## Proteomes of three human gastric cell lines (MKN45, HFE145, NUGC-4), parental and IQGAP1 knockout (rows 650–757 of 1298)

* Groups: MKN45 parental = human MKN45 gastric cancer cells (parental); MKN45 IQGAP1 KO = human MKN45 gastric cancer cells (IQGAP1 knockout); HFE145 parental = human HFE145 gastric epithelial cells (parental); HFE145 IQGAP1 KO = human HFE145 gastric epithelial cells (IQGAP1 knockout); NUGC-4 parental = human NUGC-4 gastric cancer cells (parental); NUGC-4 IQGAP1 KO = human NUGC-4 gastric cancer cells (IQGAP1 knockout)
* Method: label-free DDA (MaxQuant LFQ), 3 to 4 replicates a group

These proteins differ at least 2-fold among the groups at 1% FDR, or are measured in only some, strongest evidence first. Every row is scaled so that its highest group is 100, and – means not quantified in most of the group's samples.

Dolichyl-diphosphooligosaccharide--protein glycosyltransferase subunit 1 (RPN1): MKN45 parental = 73, MKN45 IQGAP1 KO = 84, HFE145 parental = 53, HFE145 IQGAP1 KO = 36, NUGC-4 parental = 100, NUGC-4 IQGAP1 KO = 69; CD44 antigen (CD44): MKN45 parental = 23, MKN45 IQGAP1 KO = 23, HFE145 parental = 100, HFE145 IQGAP1 KO = 83, NUGC-4 parental = 20, NUGC-4 IQGAP1 KO = 23; Glutamine amidotransferase-like class 1 domain-containing protein 3, mitochondrial (GATD3): MKN45 parental = 16, MKN45 IQGAP1 KO = 23, HFE145 parental = –, HFE145 IQGAP1 KO = –, NUGC-4 parental = 100, NUGC-4 IQGAP1 KO = 56; Cytochrome c oxidase subunit 4 isoform 1, mitochondrial (COX4I1): MKN45 parental = 89, MKN45 IQGAP1 KO = 88, HFE145 parental = 40, HFE145 IQGAP1 KO = 22, NUGC-4 parental = 100, NUGC-4 IQGAP1 KO = 59; Dehydrogenase/reductase SDR family member 7B (DHRS7B): MKN45 parental = 81, MKN45 IQGAP1 KO = 60, HFE145 parental = 26, HFE145 IQGAP1 KO = 19, NUGC-4 parental = 100, NUGC-4 IQGAP1 KO = 38; Dolichyl-diphosphooligosaccharide--protein glycosyltransferase subunit MAGT1 (MAGT1): MKN45 parental = 48, MKN45 IQGAP1 KO = 69, HFE145 parental = 36, HFE145 IQGAP1 KO = 27, NUGC-4 parental = 100, NUGC-4 IQGAP1 KO = 55; NLR family member X1 (NLRX1): MKN45 parental = 38, MKN45 IQGAP1 KO = 100, HFE145 parental = –, HFE145 IQGAP1 KO = –, NUGC-4 parental = 13, NUGC-4 IQGAP1 KO = –; Nuclear pore membrane glycoprotein 210 (NUP210): MKN45 parental = 83, MKN45 IQGAP1 KO = 100, HFE145 parental = –, HFE145 IQGAP1 KO = –, NUGC-4 parental = 71, NUGC-4 IQGAP1 KO = 17; Acetyl-CoA acetyltransferase, mitochondrial (ACAT1): MKN45 parental = 98, MKN45 IQGAP1 KO = 100, HFE145 parental = 36, HFE145 IQGAP1 KO = 34, NUGC-4 parental = 55, NUGC-4 IQGAP1 KO = 37; Cathepsin B (CTSB): MKN45 parental = 21, MKN45 IQGAP1 KO = 28, HFE145 parental = 52, HFE145 IQGAP1 KO = 100, NUGC-4 parental = 24, NUGC-4 IQGAP1 KO = –; Na(+)/H(+) exchange regulatory cofactor NHE-RF1 (NHERF1): MKN45 parental = 23, MKN45 IQGAP1 KO = 26, HFE145 parental = 49, HFE145 IQGAP1 KO = 35, NUGC-4 parental = 65, NUGC-4 IQGAP1 KO = 100; SH3 domain-binding glutamic acid-rich-like protein 3 (SH3BGRL3): MKN45 parental = 30, MKN45 IQGAP1 KO = 25, HFE145 parental = 100, HFE145 IQGAP1 KO = 99, NUGC-4 parental = 54, NUGC-4 IQGAP1 KO = –; Alpha-actinin-4 (ACTN4): MKN45 parental = 30, MKN45 IQGAP1 KO = 43, HFE145 parental = 65, HFE145 IQGAP1 KO = 100, NUGC-4 parental = 21, NUGC-4 IQGAP1 KO = 47; Protein disulfide-isomerase A3 (PDIA3): MKN45 parental = 85, MKN45 IQGAP1 KO = 100, HFE145 parental = 39, HFE145 IQGAP1 KO = 36, NUGC-4 parental = 85, NUGC-4 IQGAP1 KO = 68; Phosphoglycerate mutase 1 (PGAM1): MKN45 parental = 41, MKN45 IQGAP1 KO = 47, HFE145 parental = 73, HFE145 IQGAP1 KO = 100, NUGC-4 parental = 30, NUGC-4 IQGAP1 KO = 36; Programmed cell death protein 6 (PDCD6): MKN45 parental = 100, MKN45 IQGAP1 KO = 90, HFE145 parental = 56, HFE145 IQGAP1 KO = 42, NUGC-4 parental = 62, NUGC-4 IQGAP1 KO = 89; Dolichyl-diphosphooligosaccharide--protein glycosyltransferase 48 kDa subunit (DDOST): MKN45 parental = 78, MKN45 IQGAP1 KO = 87, HFE145 parental = 56, HFE145 IQGAP1 KO = 34, NUGC-4 parental = 100, NUGC-4 IQGAP1 KO = 66; 3-hydroxyacyl-CoA dehydrogenase type-2 (HSD17B10): MKN45 parental = 100, MKN45 IQGAP1 KO = 92, HFE145 parental = 45, HFE145 IQGAP1 KO = 35, NUGC-4 parental = 46, NUGC-4 IQGAP1 KO = 34; Fatty acid-binding protein 5 (FABP5): MKN45 parental = 27, MKN45 IQGAP1 KO = 48, HFE145 parental = 19, HFE145 IQGAP1 KO = –, NUGC-4 parental = 88, NUGC-4 IQGAP1 KO = 100; Ras-related protein Rab-2A (RAB2A): MKN45 parental = 49, MKN45 IQGAP1 KO = 50, HFE145 parental = 41, HFE145 IQGAP1 KO = 37, NUGC-4 parental = 100, NUGC-4 IQGAP1 KO = 84; Gamma-glutamyl hydrolase (GGH): MKN45 parental = 30, MKN45 IQGAP1 KO = 28, HFE145 parental = 75, HFE145 IQGAP1 KO = 100, NUGC-4 parental = 21, NUGC-4 IQGAP1 KO = 29; Lysocardiolipin acyltransferase 1 (LCLAT1): MKN45 parental = 77, MKN45 IQGAP1 KO = 100, HFE145 parental = 35, HFE145 IQGAP1 KO = 30, NUGC-4 parental = 61, NUGC-4 IQGAP1 KO = 50; Alpha-parvin (PARVA): MKN45 parental = 27, MKN45 IQGAP1 KO = –, HFE145 parental = 100, HFE145 IQGAP1 KO = 88, NUGC-4 parental = –, NUGC-4 IQGAP1 KO = –; Calumenin (CALU): MKN45 parental = 24, MKN45 IQGAP1 KO = 45, HFE145 parental = 100, HFE145 IQGAP1 KO = 79, NUGC-4 parental = 23, NUGC-4 IQGAP1 KO = –.
DNA mismatch repair protein Msh2 (MSH2): MKN45 parental = 40, MKN45 IQGAP1 KO = 32, HFE145 parental = 96, HFE145 IQGAP1 KO = 100, NUGC-4 parental = 26, NUGC-4 IQGAP1 KO = 43; Endophilin-B2 (SH3GLB2): MKN45 parental = 75, MKN45 IQGAP1 KO = 65, HFE145 parental = 28, HFE145 IQGAP1 KO = 28, NUGC-4 parental = 68, NUGC-4 IQGAP1 KO = 100; Kunitz-type protease inhibitor 1 (SPINT1): MKN45 parental = 100, MKN45 IQGAP1 KO = 61, HFE145 parental = –, HFE145 IQGAP1 KO = –, NUGC-4 parental = 34, NUGC-4 IQGAP1 KO = 28; WASH complex subunit 2C (WASHC2C/WASHC2A): MKN45 parental = 29, MKN45 IQGAP1 KO = 39, HFE145 parental = 67, HFE145 IQGAP1 KO = 100, NUGC-4 parental = 56, NUGC-4 IQGAP1 KO = 69; Erlin-1 (ERLIN1): MKN45 parental = 44, MKN45 IQGAP1 KO = 58, HFE145 parental = 100, HFE145 IQGAP1 KO = 74, NUGC-4 parental = 51, NUGC-4 IQGAP1 KO = 42; ADP/ATP translocase 2 (SLC25A5): MKN45 parental = 100, MKN45 IQGAP1 KO = 99, HFE145 parental = 42, HFE145 IQGAP1 KO = 26, NUGC-4 parental = 70, NUGC-4 IQGAP1 KO = 44; Mitochondrial import inner membrane translocase subunit Tim17-A (TIMM17A): MKN45 parental = 100, MKN45 IQGAP1 KO = 52, HFE145 parental = 30, HFE145 IQGAP1 KO = –, NUGC-4 parental = 34, NUGC-4 IQGAP1 KO = 35; Y-box-binding protein 1 (YBX1): MKN45 parental = 55, MKN45 IQGAP1 KO = 53, HFE145 parental = 85, HFE145 IQGAP1 KO = 100, NUGC-4 parental = 35, NUGC-4 IQGAP1 KO = 32; DnaJ homolog subfamily C member 11 (DNAJC11): MKN45 parental = 98, MKN45 IQGAP1 KO = 98, HFE145 parental = 48, HFE145 IQGAP1 KO = 30, NUGC-4 parental = 100, NUGC-4 IQGAP1 KO = 65; Peptidyl-prolyl cis-trans isomerase F, mitochondrial (PPIF): MKN45 parental = 54, MKN45 IQGAP1 KO = 63, HFE145 parental = 32, HFE145 IQGAP1 KO = 20, NUGC-4 parental = 100, NUGC-4 IQGAP1 KO = 61; E3 ubiquitin-protein ligase Itchy homolog (ITCH): MKN45 parental = 49, MKN45 IQGAP1 KO = 61, HFE145 parental = 100, HFE145 IQGAP1 KO = 94, NUGC-4 parental = 29, NUGC-4 IQGAP1 KO = –; Protein transport protein Sec23B (SEC23B): MKN45 parental = 100, MKN45 IQGAP1 KO = 92, HFE145 parental = 59, HFE145 IQGAP1 KO = 43, NUGC-4 parental = 55, NUGC-4 IQGAP1 KO = 27; MICOS complex subunit MIC60 (IMMT): MKN45 parental = 82, MKN45 IQGAP1 KO = 85, HFE145 parental = 53, HFE145 IQGAP1 KO = 29, NUGC-4 parental = 100, NUGC-4 IQGAP1 KO = 74; Tenascin (TNC): MKN45 parental = –, MKN45 IQGAP1 KO = –, HFE145 parental = 100, HFE145 IQGAP1 KO = 29, NUGC-4 parental = –, NUGC-4 IQGAP1 KO = –; Long-chain-fatty-acid--CoA ligase 1 (ACSL1): MKN45 parental = 64, MKN45 IQGAP1 KO = 44, HFE145 parental = –, HFE145 IQGAP1 KO = –, NUGC-4 parental = 100, NUGC-4 IQGAP1 KO = 74; Protein ITPRID2 (ITPRID2): MKN45 parental = 44, MKN45 IQGAP1 KO = 31, HFE145 parental = 31, HFE145 IQGAP1 KO = –, NUGC-4 parental = 100, NUGC-4 IQGAP1 KO = 67; Serine/threonine-protein phosphatase PP1-beta catalytic subunit (PPP1CB): MKN45 parental = 36, MKN45 IQGAP1 KO = 40, HFE145 parental = 99, HFE145 IQGAP1 KO = 100, NUGC-4 parental = 53, NUGC-4 IQGAP1 KO = 74; Src substrate cortactin (CTTN): MKN45 parental = 35, MKN45 IQGAP1 KO = 41, HFE145 parental = 35, HFE145 IQGAP1 KO = 29, NUGC-4 parental = 65, NUGC-4 IQGAP1 KO = 100; Tripeptidyl-peptidase 1 (TPP1): MKN45 parental = –, MKN45 IQGAP1 KO = 26, HFE145 parental = 98, HFE145 IQGAP1 KO = 100, NUGC-4 parental = 68, NUGC-4 IQGAP1 KO = 73; Cell surface glycoprotein MUC18 (MCAM): MKN45 parental = –, MKN45 IQGAP1 KO = –, HFE145 parental = 22, HFE145 IQGAP1 KO = 100, NUGC-4 parental = –, NUGC-4 IQGAP1 KO = –; Vacuolar protein sorting-associated protein VTA1 homolog (VTA1): MKN45 parental = 84, MKN45 IQGAP1 KO = 100, HFE145 parental = 57, HFE145 IQGAP1 KO = 57, NUGC-4 parental = 39, NUGC-4 IQGAP1 KO = 45; NADH dehydrogenase [ubiquinone] flavoprotein 1, mitochondrial (NDUFV1): MKN45 parental = 57, MKN45 IQGAP1 KO = 40, HFE145 parental = 22, HFE145 IQGAP1 KO = 56, NUGC-4 parental = 100, NUGC-4 IQGAP1 KO = 65; Ribosome-recycling factor, mitochondrial (MRRF): MKN45 parental = 45, MKN45 IQGAP1 KO = 34, HFE145 parental = 24, HFE145 IQGAP1 KO = –, NUGC-4 parental = 100, NUGC-4 IQGAP1 KO = 70; Tubulin beta-8 chain (TUBB8): MKN45 parental = 36, MKN45 IQGAP1 KO = 37, HFE145 parental = 100, HFE145 IQGAP1 KO = 96, NUGC-4 parental = 29, NUGC-4 IQGAP1 KO = 40.
Transmembrane protein 43 (TMEM43): MKN45 parental = 41, MKN45 IQGAP1 KO = 47, HFE145 parental = 80, HFE145 IQGAP1 KO = 43, NUGC-4 parental = 100, NUGC-4 IQGAP1 KO = 69; Eukaryotic translation initiation factor 3 subunit L (EIF3L): MKN45 parental = 62, MKN45 IQGAP1 KO = 53, HFE145 parental = 89, HFE145 IQGAP1 KO = 100, NUGC-4 parental = 38, NUGC-4 IQGAP1 KO = 42; Protein unc-93 homolog B1 (UNC93B1): MKN45 parental = 34, MKN45 IQGAP1 KO = 32, HFE145 parental = –, HFE145 IQGAP1 KO = –, NUGC-4 parental = 100, NUGC-4 IQGAP1 KO = 40; Cytochrome b5 type B (CYB5B): MKN45 parental = 100, MKN45 IQGAP1 KO = 88, HFE145 parental = 39, HFE145 IQGAP1 KO = 30, NUGC-4 parental = 59, NUGC-4 IQGAP1 KO = 44; Nck-associated protein 1 (NCKAP1): MKN45 parental = 28, MKN45 IQGAP1 KO = 46, HFE145 parental = 77, HFE145 IQGAP1 KO = 100, NUGC-4 parental = 24, NUGC-4 IQGAP1 KO = 58; Translocation protein SEC63 homolog (SEC63): MKN45 parental = 82, MKN45 IQGAP1 KO = 100, HFE145 parental = 50, HFE145 IQGAP1 KO = 32, NUGC-4 parental = 78, NUGC-4 IQGAP1 KO = 34; Adenylyl cyclase-associated protein 1 (CAP1): MKN45 parental = 42, MKN45 IQGAP1 KO = 40, HFE145 parental = 100, HFE145 IQGAP1 KO = 94, NUGC-4 parental = 46, NUGC-4 IQGAP1 KO = 57; Double-stranded RNA-binding protein Staufen homolog 1 (STAU1): MKN45 parental = 54, MKN45 IQGAP1 KO = 46, HFE145 parental = 82, HFE145 IQGAP1 KO = 100, NUGC-4 parental = 22, NUGC-4 IQGAP1 KO = 45; GDP-fucose protein O-fucosyltransferase 1 (POFUT1): MKN45 parental = 59, MKN45 IQGAP1 KO = 100, HFE145 parental = 48, HFE145 IQGAP1 KO = 28, NUGC-4 parental = 38, NUGC-4 IQGAP1 KO = 31; Unconventional myosin-Id (MYO1D): MKN45 parental = 42, MKN45 IQGAP1 KO = 40, HFE145 parental = –, HFE145 IQGAP1 KO = –, NUGC-4 parental = 61, NUGC-4 IQGAP1 KO = 100; Adenine phosphoribosyltransferase (APRT): MKN45 parental = 41, MKN45 IQGAP1 KO = 38, HFE145 parental = 34, HFE145 IQGAP1 KO = –, NUGC-4 parental = 71, NUGC-4 IQGAP1 KO = 100; Rho-related GTP-binding protein RhoF (RHOF): MKN45 parental = 29, MKN45 IQGAP1 KO = 41, HFE145 parental = –, HFE145 IQGAP1 KO = –, NUGC-4 parental = 65, NUGC-4 IQGAP1 KO = 100; Membrane-bound acylglycerophosphatidylinositol O-acyltransferase MBOAT7 (MBOAT7): MKN45 parental = 48, MKN45 IQGAP1 KO = 65, HFE145 parental = 100, HFE145 IQGAP1 KO = 99, NUGC-4 parental = 67, NUGC-4 IQGAP1 KO = 41; Translocon-associated protein subunit gamma (SSR3): MKN45 parental = 82, MKN45 IQGAP1 KO = 100, HFE145 parental = –, HFE145 IQGAP1 KO = 38, NUGC-4 parental = –, NUGC-4 IQGAP1 KO = 21; NADH dehydrogenase [ubiquinone] 1 beta subcomplex subunit 4 (NDUFB4): MKN45 parental = 53, MKN45 IQGAP1 KO = 46, HFE145 parental = 31, HFE145 IQGAP1 KO = –, NUGC-4 parental = 100, NUGC-4 IQGAP1 KO = 71; Protein Niban 2 (NIBAN2): MKN45 parental = 43, MKN45 IQGAP1 KO = 41, HFE145 parental = 96, HFE145 IQGAP1 KO = 75, NUGC-4 parental = 73, NUGC-4 IQGAP1 KO = 100; V-type proton ATPase subunit E 1 (ATP6V1E1): MKN45 parental = 42, MKN45 IQGAP1 KO = 39, HFE145 parental = 86, HFE145 IQGAP1 KO = 100, NUGC-4 parental = 76, NUGC-4 IQGAP1 KO = 68; Transcription elongation factor A protein 1 (TCEA1): MKN45 parental = 42, MKN45 IQGAP1 KO = 39, HFE145 parental = 81, HFE145 IQGAP1 KO = 91, NUGC-4 parental = 100, NUGC-4 IQGAP1 KO = 81; Retinol dehydrogenase 14 (RDH14): MKN45 parental = 56, MKN45 IQGAP1 KO = 52, HFE145 parental = 40, HFE145 IQGAP1 KO = –, NUGC-4 parental = 100, NUGC-4 IQGAP1 KO = 99; Acyl-protein thioesterase 1 (LYPLA1): MKN45 parental = 29, MKN45 IQGAP1 KO = 39, HFE145 parental = 40, HFE145 IQGAP1 KO = 30, NUGC-4 parental = 72, NUGC-4 IQGAP1 KO = 100; Protein transport protein Sec16A (SEC16A): MKN45 parental = 64, MKN45 IQGAP1 KO = 59, HFE145 parental = 39, HFE145 IQGAP1 KO = 30, NUGC-4 parental = 99, NUGC-4 IQGAP1 KO = 100; Small ribosomal subunit protein eS28 (RPS28): MKN45 parental = 45, MKN45 IQGAP1 KO = 48, HFE145 parental = 100, HFE145 IQGAP1 KO = 77, NUGC-4 parental = 33, NUGC-4 IQGAP1 KO = 35; Small ribosomal subunit protein eS12 (RPS12): MKN45 parental = 50, MKN45 IQGAP1 KO = 61, HFE145 parental = 84, HFE145 IQGAP1 KO = 100, NUGC-4 parental = 34, NUGC-4 IQGAP1 KO = 40; Alpha-ketoglutarate dehydrogenase component 4 (KGD4): MKN45 parental = 100, MKN45 IQGAP1 KO = 72, HFE145 parental = 30, HFE145 IQGAP1 KO = 23, NUGC-4 parental = 97, NUGC-4 IQGAP1 KO = 74.
Eukaryotic translation initiation factor 3 subunit C (EIF3C/EIF3CL): MKN45 parental = 67, MKN45 IQGAP1 KO = 64, HFE145 parental = 86, HFE145 IQGAP1 KO = 100, NUGC-4 parental = 38, NUGC-4 IQGAP1 KO = 50; High mobility group protein B2 (HMGB2): MKN45 parental = 84, MKN45 IQGAP1 KO = 60, HFE145 parental = 41, HFE145 IQGAP1 KO = 40, NUGC-4 parental = 93, NUGC-4 IQGAP1 KO = 100; Mitochondrial 2-oxoglutarate/malate carrier protein (SLC25A11): MKN45 parental = 100, MKN45 IQGAP1 KO = 99, HFE145 parental = 52, HFE145 IQGAP1 KO = 26, NUGC-4 parental = 88, NUGC-4 IQGAP1 KO = 56; Calponin-3 (CNN3): MKN45 parental = 32, MKN45 IQGAP1 KO = 42, HFE145 parental = 100, HFE145 IQGAP1 KO = 95, NUGC-4 parental = –, NUGC-4 IQGAP1 KO = –; Mitochondrial import inner membrane translocase subunit Tim13 (TIMM13): MKN45 parental = 100, MKN45 IQGAP1 KO = 92, HFE145 parental = 30, HFE145 IQGAP1 KO = –, NUGC-4 parental = 92, NUGC-4 IQGAP1 KO = 51; Secretory carrier-associated membrane protein 3 (SCAMP3): MKN45 parental = 52, MKN45 IQGAP1 KO = 42, HFE145 parental = 82, HFE145 IQGAP1 KO = 81, NUGC-4 parental = 99, NUGC-4 IQGAP1 KO = 100; NADH dehydrogenase [ubiquinone] 1 alpha subcomplex subunit 11 (NDUFA11): MKN45 parental = 65, MKN45 IQGAP1 KO = 63, HFE145 parental = 44, HFE145 IQGAP1 KO = 32, NUGC-4 parental = 100, NUGC-4 IQGAP1 KO = 55; Exocyst complex component 2 (EXOC2): MKN45 parental = 41, MKN45 IQGAP1 KO = 51, HFE145 parental = 80, HFE145 IQGAP1 KO = 100, NUGC-4 parental = 37, NUGC-4 IQGAP1 KO = –; Thymosin beta-10 (TMSB10): MKN45 parental = 31, MKN45 IQGAP1 KO = 30, HFE145 parental = 75, HFE145 IQGAP1 KO = 62, NUGC-4 parental = 57, NUGC-4 IQGAP1 KO = 100; Developmentally-regulated GTP-binding protein 1 (DRG1): MKN45 parental = 66, MKN45 IQGAP1 KO = 63, HFE145 parental = 91, HFE145 IQGAP1 KO = 100, NUGC-4 parental = 30, NUGC-4 IQGAP1 KO = 32; Synaptic vesicle membrane protein VAT-1 homolog (VAT1): MKN45 parental = 40, MKN45 IQGAP1 KO = 46, HFE145 parental = 100, HFE145 IQGAP1 KO = 87, NUGC-4 parental = 43, NUGC-4 IQGAP1 KO = 54; Plexin-B2 (PLXNB2): MKN45 parental = 40, MKN45 IQGAP1 KO = 52, HFE145 parental = 77, HFE145 IQGAP1 KO = 100, NUGC-4 parental = 31, NUGC-4 IQGAP1 KO = 64; Palladin (PALLD): MKN45 parental = 32, MKN45 IQGAP1 KO = 30, HFE145 parental = 77, HFE145 IQGAP1 KO = 100, NUGC-4 parental = 34, NUGC-4 IQGAP1 KO = –; Profilin-1 (PFN1): MKN45 parental = 51, MKN45 IQGAP1 KO = 51, HFE145 parental = 98, HFE145 IQGAP1 KO = 100, NUGC-4 parental = 35, NUGC-4 IQGAP1 KO = 57; Dynactin subunit 2 (DCTN2): MKN45 parental = 50, MKN45 IQGAP1 KO = 43, HFE145 parental = 100, HFE145 IQGAP1 KO = 90, NUGC-4 parental = 34, NUGC-4 IQGAP1 KO = 57; Cytochrome b-c1 complex subunit Rieske, mitochondrial (UQCRFS1): MKN45 parental = 88, MKN45 IQGAP1 KO = 96, HFE145 parental = 49, HFE145 IQGAP1 KO = 34, NUGC-4 parental = 100, NUGC-4 IQGAP1 KO = 85; Intercellular adhesion molecule 1 (ICAM1): MKN45 parental = –, MKN45 IQGAP1 KO = –, HFE145 parental = 100, HFE145 IQGAP1 KO = 20, NUGC-4 parental = –, NUGC-4 IQGAP1 KO = –; NADH dehydrogenase [ubiquinone] 1 beta subcomplex subunit 3 (NDUFB3): MKN45 parental = 53, MKN45 IQGAP1 KO = 43, HFE145 parental = 27, HFE145 IQGAP1 KO = –, NUGC-4 parental = 100, NUGC-4 IQGAP1 KO = 59; Serine/threonine-protein phosphatase PP1-alpha catalytic subunit (PPP1CA): MKN45 parental = 48, MKN45 IQGAP1 KO = 50, HFE145 parental = 100, HFE145 IQGAP1 KO = 94, NUGC-4 parental = 41, NUGC-4 IQGAP1 KO = 57; Endoribonuclease LACTB2 (LACTB2): MKN45 parental = 31, MKN45 IQGAP1 KO = 37, HFE145 parental = 33, HFE145 IQGAP1 KO = –, NUGC-4 parental = 76, NUGC-4 IQGAP1 KO = 100; Mitochondrial antiviral-signaling protein (MAVS): MKN45 parental = 100, MKN45 IQGAP1 KO = 86, HFE145 parental = 63, HFE145 IQGAP1 KO = 35, NUGC-4 parental = 90, NUGC-4 IQGAP1 KO = 88; Glutathione S-transferase P (GSTP1): MKN45 parental = 60, MKN45 IQGAP1 KO = 73, HFE145 parental = 37, HFE145 IQGAP1 KO = 45, NUGC-4 parental = 90, NUGC-4 IQGAP1 KO = 100; Mannosyl-oligosaccharide glucosidase (MOGS): MKN45 parental = 65, MKN45 IQGAP1 KO = 75, HFE145 parental = 63, HFE145 IQGAP1 KO = 36, NUGC-4 parental = 100, NUGC-4 IQGAP1 KO = 75; Ras-related protein Rab-32 (RAB32): MKN45 parental = 98, MKN45 IQGAP1 KO = 100, HFE145 parental = 33, HFE145 IQGAP1 KO = 52, NUGC-4 parental = 57, NUGC-4 IQGAP1 KO = 41.
Lysosomal acid glucosylceramidase (GBA1): MKN45 parental = –, MKN45 IQGAP1 KO = 29, HFE145 parental = 41, HFE145 IQGAP1 KO = 36, NUGC-4 parental = 95, NUGC-4 IQGAP1 KO = 100; Ras-related protein Rab-1A (RAB1A): MKN45 parental = 57, MKN45 IQGAP1 KO = 62, HFE145 parental = 39, HFE145 IQGAP1 KO = 41, NUGC-4 parental = 94, NUGC-4 IQGAP1 KO = 100; Ubiquitin-like modifier-activating enzyme 1 (UBA1): MKN45 parental = 100, MKN45 IQGAP1 KO = 95, HFE145 parental = 65, HFE145 IQGAP1 KO = 79, NUGC-4 parental = 37, NUGC-4 IQGAP1 KO = 69; Uveal autoantigen with coiled-coil domains and ankyrin repeats (UACA): MKN45 parental = –, MKN45 IQGAP1 KO = 29, HFE145 parental = 87, HFE145 IQGAP1 KO = 100, NUGC-4 parental = –, NUGC-4 IQGAP1 KO = –; Endoplasmic reticulum resident protein 44 (ERP44): MKN45 parental = 49, MKN45 IQGAP1 KO = 50, HFE145 parental = 42, HFE145 IQGAP1 KO = 43, NUGC-4 parental = 100, NUGC-4 IQGAP1 KO = 70; ATPase family AAA domain-containing protein 3A (ATAD3A): MKN45 parental = 100, MKN45 IQGAP1 KO = 98, HFE145 parental = 45, HFE145 IQGAP1 KO = 29, NUGC-4 parental = 78, NUGC-4 IQGAP1 KO = 46; Dihydrolipoyllysine-residue acetyltransferase component of pyruvate dehydrogenase complex, mitochondrial (DLAT): MKN45 parental = 100, MKN45 IQGAP1 KO = 85, HFE145 parental = 57, HFE145 IQGAP1 KO = 44, NUGC-4 parental = 35, NUGC-4 IQGAP1 KO = –; BolA-like protein 2 (BOLA2): MKN45 parental = 75, MKN45 IQGAP1 KO = 69, HFE145 parental = 100, HFE145 IQGAP1 KO = 75, NUGC-4 parental = 39, NUGC-4 IQGAP1 KO = 28; Nucleophosmin (NPM1): MKN45 parental = 100, MKN45 IQGAP1 KO = 80, HFE145 parental = 51, HFE145 IQGAP1 KO = 99, NUGC-4 parental = 34, NUGC-4 IQGAP1 KO = 38; Zinc transporter 7 (SLC30A7): MKN45 parental = 44, MKN45 IQGAP1 KO = 43, HFE145 parental = 77, HFE145 IQGAP1 KO = 41, NUGC-4 parental = 100, NUGC-4 IQGAP1 KO = 65; N-alpha-acetyltransferase 15, NatA auxiliary subunit (NAA15): MKN45 parental = 100, MKN45 IQGAP1 KO = 95, HFE145 parental = 80, HFE145 IQGAP1 KO = 96, NUGC-4 parental = 29, NUGC-4 IQGAP1 KO = 46; Nucleoside diphosphate phosphatase ENTPD5 (ENTPD5): MKN45 parental = 67, MKN45 IQGAP1 KO = 100, HFE145 parental = –, HFE145 IQGAP1 KO = –, NUGC-4 parental = 67, NUGC-4 IQGAP1 KO = 30.